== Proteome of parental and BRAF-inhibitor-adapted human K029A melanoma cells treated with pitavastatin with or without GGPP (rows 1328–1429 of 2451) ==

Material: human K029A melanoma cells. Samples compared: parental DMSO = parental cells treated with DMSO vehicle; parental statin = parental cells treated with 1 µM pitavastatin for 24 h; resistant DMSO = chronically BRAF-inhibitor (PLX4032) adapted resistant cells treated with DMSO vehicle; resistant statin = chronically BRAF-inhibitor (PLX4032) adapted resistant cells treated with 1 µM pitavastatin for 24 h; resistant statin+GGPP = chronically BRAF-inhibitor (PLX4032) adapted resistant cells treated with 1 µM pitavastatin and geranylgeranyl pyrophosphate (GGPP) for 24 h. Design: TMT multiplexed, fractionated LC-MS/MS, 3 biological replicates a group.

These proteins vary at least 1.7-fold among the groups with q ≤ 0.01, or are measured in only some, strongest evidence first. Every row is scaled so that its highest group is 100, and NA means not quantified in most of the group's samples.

BUB1B: parental DMSO = 100, parental statin = 96, resistant DMSO = 84, resistant statin = 44, resistant statin+GGPP = 88; ANXA6: parental DMSO = 100, parental statin = 96, resistant DMSO = 49, resistant statin = 48, resistant statin+GGPP = 47; TAOK3: parental DMSO = 100, parental statin = 98, resistant DMSO = 47, resistant statin = 52, resistant statin+GGPP = 48; MELTF: parental DMSO = 93, parental statin = 100, resistant DMSO = 48, resistant statin = 69, resistant statin+GGPP = 45; NBR1: parental DMSO = 42, parental statin = 45, resistant DMSO = 72, resistant statin = 100, resistant statin+GGPP = 74; PHF8: parental DMSO = 44, parental statin = 46, resistant DMSO = 96, resistant statin = 91, resistant statin+GGPP = 100; GLO1: parental DMSO = 100, parental statin = 95, resistant DMSO = 36, resistant statin = 36, resistant statin+GGPP = 37; ANXA4: parental DMSO = 100, parental statin = 96, resistant DMSO = 50, resistant statin = 61, resistant statin+GGPP = 46; STAT1: parental DMSO = 100, parental statin = 94, resistant DMSO = 48, resistant statin = 46, resistant statin+GGPP = 51; ARMC9: parental DMSO = 100, parental statin = 96, resistant DMSO = 52, resistant statin = 44, resistant statin+GGPP = 50; ETV4: parental DMSO = 45, parental statin = 41, resistant DMSO = 100, resistant statin = 85, resistant statin+GGPP = 85; MFSD14B: parental DMSO = 95, parental statin = 100, resistant DMSO = 45, resistant statin = 46, resistant statin+GGPP = 47; ATP11C: parental DMSO = 44, parental statin = 45, resistant DMSO = 75, resistant statin = 100, resistant statin+GGPP = 88; QSOX1: parental DMSO = 35, parental statin = 37, resistant DMSO = 49, resistant statin = 100, resistant statin+GGPP = 57; AURKA: parental DMSO = 100, parental statin = 96, resistant DMSO = 96, resistant statin = 45, resistant statin+GGPP = 100; LARS2: parental DMSO = 97, parental statin = 100, resistant DMSO = 47, resistant statin = 51, resistant statin+GGPP = 48; PAPSS1: parental DMSO = 46, parental statin = 47, resistant DMSO = 93, resistant statin = 100, resistant statin+GGPP = 89; NRBF2: parental DMSO = 100, parental statin = 97, resistant DMSO = 44, resistant statin = 42, resistant statin+GGPP = 44; BLVRA: parental DMSO = 99, parental statin = 100, resistant DMSO = 45, resistant statin = 46, resistant statin+GGPP = 47; METTL3: parental DMSO = 46, parental statin = 45, resistant DMSO = 100, resistant statin = 80, resistant statin+GGPP = 73.
ZFP36L2: parental DMSO = 43, parental statin = 43, resistant DMSO = 100, resistant statin = 57, resistant statin+GGPP = 74; ACSF2: parental DMSO = 100, parental statin = 99, resistant DMSO = 41, resistant statin = 57, resistant statin+GGPP = 43; ZWINT: parental DMSO = 100, parental statin = 89, resistant DMSO = 96, resistant statin = 45, resistant statin+GGPP = 100; TYRO3: parental DMSO = 100, parental statin = 94, resistant DMSO = 40, resistant statin = 39, resistant statin+GGPP = 38; RAB3A: parental DMSO = 100, parental statin = 80, resistant DMSO = 37, resistant statin = 38, resistant statin+GGPP = 37; ESYT2: parental DMSO = 45, parental statin = 46, resistant DMSO = 71, resistant statin = 100, resistant statin+GGPP = 78; MTG2: parental DMSO = 48, parental statin = 47, resistant DMSO = 100, resistant statin = 99, resistant statin+GGPP = 95; UNC13B: parental DMSO = 87, parental statin = 100, resistant DMSO = 33, resistant statin = 51, resistant statin+GGPP = 44; TBC1D20: parental DMSO = 91, parental statin = 100, resistant DMSO = 42, resistant statin = 47, resistant statin+GGPP = 47; GPD1L: parental DMSO = 100, parental statin = 98, resistant DMSO = 47, resistant statin = 49, resistant statin+GGPP = 49; WARS1: parental DMSO = 46, parental statin = 46, resistant DMSO = 90, resistant statin = 100, resistant statin+GGPP = 85; SCML2: parental DMSO = 50, parental statin = 47, resistant DMSO = 100, resistant statin = 99, resistant statin+GGPP = 94; ILKAP: parental DMSO = 99, parental statin = 100, resistant DMSO = 48, resistant statin = 48, resistant statin+GGPP = 47; IMPDH1: parental DMSO = 48, parental statin = 47, resistant DMSO = 97, resistant statin = 91, resistant statin+GGPP = 100; RNF149: parental DMSO = 80, parental statin = 100, resistant DMSO = 45, resistant statin = 54, resistant statin+GGPP = 50; TRIM3: parental DMSO = 100, parental statin = 97, resistant DMSO = 40, resistant statin = 46, resistant statin+GGPP = 43; DMXL1: parental DMSO = 96, parental statin = 100, resistant DMSO = 46, resistant statin = 55, resistant statin+GGPP = 51; CLSPN: parental DMSO = 97, parental statin = 93, resistant DMSO = 100, resistant statin = 45, resistant statin+GGPP = 84; JAG1: parental DMSO = 78, parental statin = 80, resistant DMSO = 48, resistant statin = 100, resistant statin+GGPP = 37; ATF7IP: parental DMSO = 47, parental statin = 49, resistant DMSO = 100, resistant statin = 93, resistant statin+GGPP = 100.
MRI1: parental DMSO = 44, parental statin = 46, resistant DMSO = 100, resistant statin = 97, resistant statin+GGPP = 100; PHLPP1: parental DMSO = 100, parental statin = 99, resistant DMSO = 45, resistant statin = 44, resistant statin+GGPP = 44; DTYMK: parental DMSO = 100, parental statin = 98, resistant DMSO = 51, resistant statin = 48, resistant statin+GGPP = 47; PARP4: parental DMSO = 47, parental statin = 48, resistant DMSO = 89, resistant statin = 100, resistant statin+GGPP = 88; GZF1: parental DMSO = 99, parental statin = 100, resistant DMSO = 47, resistant statin = 46, resistant statin+GGPP = 48; LASP1: parental DMSO = 50, parental statin = 47, resistant DMSO = 94, resistant statin = 92, resistant statin+GGPP = 100; CENPF: parental DMSO = 100, parental statin = 94, resistant DMSO = 50, resistant statin = 47, resistant statin+GGPP = 92; FABP5: parental DMSO = 54, parental statin = 46, resistant DMSO = 88, resistant statin = 86, resistant statin+GGPP = 100; FERMT2: parental DMSO = 100, parental statin = 98, resistant DMSO = 47, resistant statin = 48, resistant statin+GGPP = 53; TTLL4: parental DMSO = 92, parental statin = 100, resistant DMSO = 61, resistant statin = 39, resistant statin+GGPP = 62; MEPCE: parental DMSO = 47, parental statin = 50, resistant DMSO = 90, resistant statin = 97, resistant statin+GGPP = 100; UBXN2A: parental DMSO = 100, parental statin = 98, resistant DMSO = 54, resistant statin = 50, resistant statin+GGPP = 47; TRMT11: parental DMSO = 38, parental statin = 38, resistant DMSO = 94, resistant statin = 94, resistant statin+GGPP = 100; CAPN7: parental DMSO = 48, parental statin = 48, resistant DMSO = 99, resistant statin = 97, resistant statin+GGPP = 100; DNAAF2: parental DMSO = 41, parental statin = 42, resistant DMSO = 72, resistant statin = 65, resistant statin+GGPP = 100; POLB: parental DMSO = 100, parental statin = 99, resistant DMSO = 53, resistant statin = 56, resistant statin+GGPP = 47; DSP: parental DMSO = 92, parental statin = 100, resistant DMSO = 40, resistant statin = 48, resistant statin+GGPP = 51; ZFHX4: parental DMSO = 40, parental statin = 43, resistant DMSO = 94, resistant statin = 88, resistant statin+GGPP = 100; AKR1B1: parental DMSO = 48, parental statin = 48, resistant DMSO = 98, resistant statin = 100, resistant statin+GGPP = 89; MAGED1: parental DMSO = 46, parental statin = 47, resistant DMSO = 73, resistant statin = 100, resistant statin+GGPP = 79.
PCK2: parental DMSO = 99, parental statin = 100, resistant DMSO = 47, resistant statin = 59, resistant statin+GGPP = 54; SYNM: parental DMSO = 47, parental statin = 48, resistant DMSO = 85, resistant statin = 100, resistant statin+GGPP = 86; PCMTD1: parental DMSO = 30, parental statin = 31, resistant DMSO = 74, resistant statin = 100, resistant statin+GGPP = 64; BUB1: parental DMSO = 100, parental statin = 93, resistant DMSO = 72, resistant statin = 40, resistant statin+GGPP = 85; SLBP: parental DMSO = 49, parental statin = 47, resistant DMSO = 100, resistant statin = 59, resistant statin+GGPP = 99; STIM2: parental DMSO = 31, parental statin = 33, resistant DMSO = 88, resistant statin = 100, resistant statin+GGPP = 80; TNKS: parental DMSO = 100, parental statin = 97, resistant DMSO = 45, resistant statin = 49, resistant statin+GGPP = 46; PDXP: parental DMSO = 100, parental statin = 95, resistant DMSO = 53, resistant statin = 47, resistant statin+GGPP = 49; JUND: parental DMSO = 33, parental statin = 37, resistant DMSO = 85, resistant statin = 100, resistant statin+GGPP = 72; SPAG7: parental DMSO = 47, parental statin = 48, resistant DMSO = 100, resistant statin = 91, resistant statin+GGPP = 89; CTSA: parental DMSO = 100, parental statin = 92, resistant DMSO = 51, resistant statin = 52, resistant statin+GGPP = 47; CDC37: parental DMSO = 51, parental statin = 47, resistant DMSO = 100, resistant statin = 89, resistant statin+GGPP = 97; CCND1: parental DMSO = 94, parental statin = 100, resistant DMSO = 84, resistant statin = 45, resistant statin+GGPP = 67; FLOT1: parental DMSO = 100, parental statin = 100, resistant DMSO = 48, resistant statin = 55, resistant statin+GGPP = 49; SIRT5: parental DMSO = 98, parental statin = 100, resistant DMSO = 49, resistant statin = 51, resistant statin+GGPP = 43; GLB1: parental DMSO = 100, parental statin = 97, resistant DMSO = 46, resistant statin = 54, resistant statin+GGPP = 48; NOS1AP: parental DMSO = 48, parental statin = 48, resistant DMSO = 98, resistant statin = 100, resistant statin+GGPP = 88; DIAPH2: parental DMSO = 100, parental statin = 97, resistant DMSO = 47, resistant statin = 51, resistant statin+GGPP = 48; EXOC6B: parental DMSO = 100, parental statin = 99, resistant DMSO = 40, resistant statin = 60, resistant statin+GGPP = 50; BRCA1: parental DMSO = 100, parental statin = 100, resistant DMSO = 72, resistant statin = 46, resistant statin+GGPP = 71.
ME2: parental DMSO = 98, parental statin = 100, resistant DMSO = 47, resistant statin = 56, resistant statin+GGPP = 51; SPTAN1: parental DMSO = 99, parental statin = 100, resistant DMSO = 47, resistant statin = 57, resistant statin+GGPP = 52; ELOVL5: parental DMSO = 100, parental statin = 92, resistant DMSO = 35, resistant statin = 31, resistant statin+GGPP = 35; CTBP1: parental DMSO = 47, parental statin = 52, resistant DMSO = 96, resistant statin = 100, resistant statin+GGPP = 88; TIMM17B: parental DMSO = 40, parental statin = 40, resistant DMSO = 95, resistant statin = 100, resistant statin+GGPP = 94; COX7A2L: parental DMSO = 98, parental statin = 100, resistant DMSO = 63, resistant statin = 59, resistant statin+GGPP = 47; MIF: parental DMSO = 100, parental statin = 97, resistant DMSO = 44, resistant statin = 44, resistant statin+GGPP = 42; SBF1: parental DMSO = 98, parental statin = 100, resistant DMSO = 48, resistant statin = 54, resistant statin+GGPP = 50; RAB13: parental DMSO = 58, parental statin = 47, resistant DMSO = 100, resistant statin = 52, resistant statin+GGPP = 98; RAD51AP1: parental DMSO = 98, parental statin = 91, resistant DMSO = 100, resistant statin = 46, resistant statin+GGPP = 89; LPCAT1: parental DMSO = 46, parental statin = 52, resistant DMSO = 74, resistant statin = 100, resistant statin+GGPP = 86; FBXW9: parental DMSO = 48, parental statin = 44, resistant DMSO = 96, resistant statin = 100, resistant statin+GGPP = 98; HSPBP1: parental DMSO = 48, parental statin = 48, resistant DMSO = 100, resistant statin = 87, resistant statin+GGPP = 93; PCBP4: parental DMSO = 42, parental statin = 45, resistant DMSO = 77, resistant statin = 100, resistant statin+GGPP = 75; TIMM50: parental DMSO = 95, parental statin = 100, resistant DMSO = 56, resistant statin = 57, resistant statin+GGPP = 47; OGFOD1: parental DMSO = 49, parental statin = 48, resistant DMSO = 100, resistant statin = 86, resistant statin+GGPP = 92; MORC3: parental DMSO = 100, parental statin = 100, resistant DMSO = 48, resistant statin = 55, resistant statin+GGPP = 53; PIN4: parental DMSO = 48, parental statin = 48, resistant DMSO = 100, resistant statin = 83, resistant statin+GGPP = 88; TRPV2: parental DMSO = 94, parental statin = 100, resistant DMSO = 48, resistant statin = 60, resistant statin+GGPP = 48; SLC35F6: parental DMSO = 97, parental statin = 100, resistant DMSO = 45, resistant statin = 51, resistant statin+GGPP = 47.
SLAIN2: parental DMSO = 44, parental statin = 45, resistant DMSO = 100, resistant statin = 96, resistant statin+GGPP = 85; MAP4K3: parental DMSO = 100, parental statin = 99, resistant DMSO = 52, resistant statin = 44, resistant statin+GGPP = 52.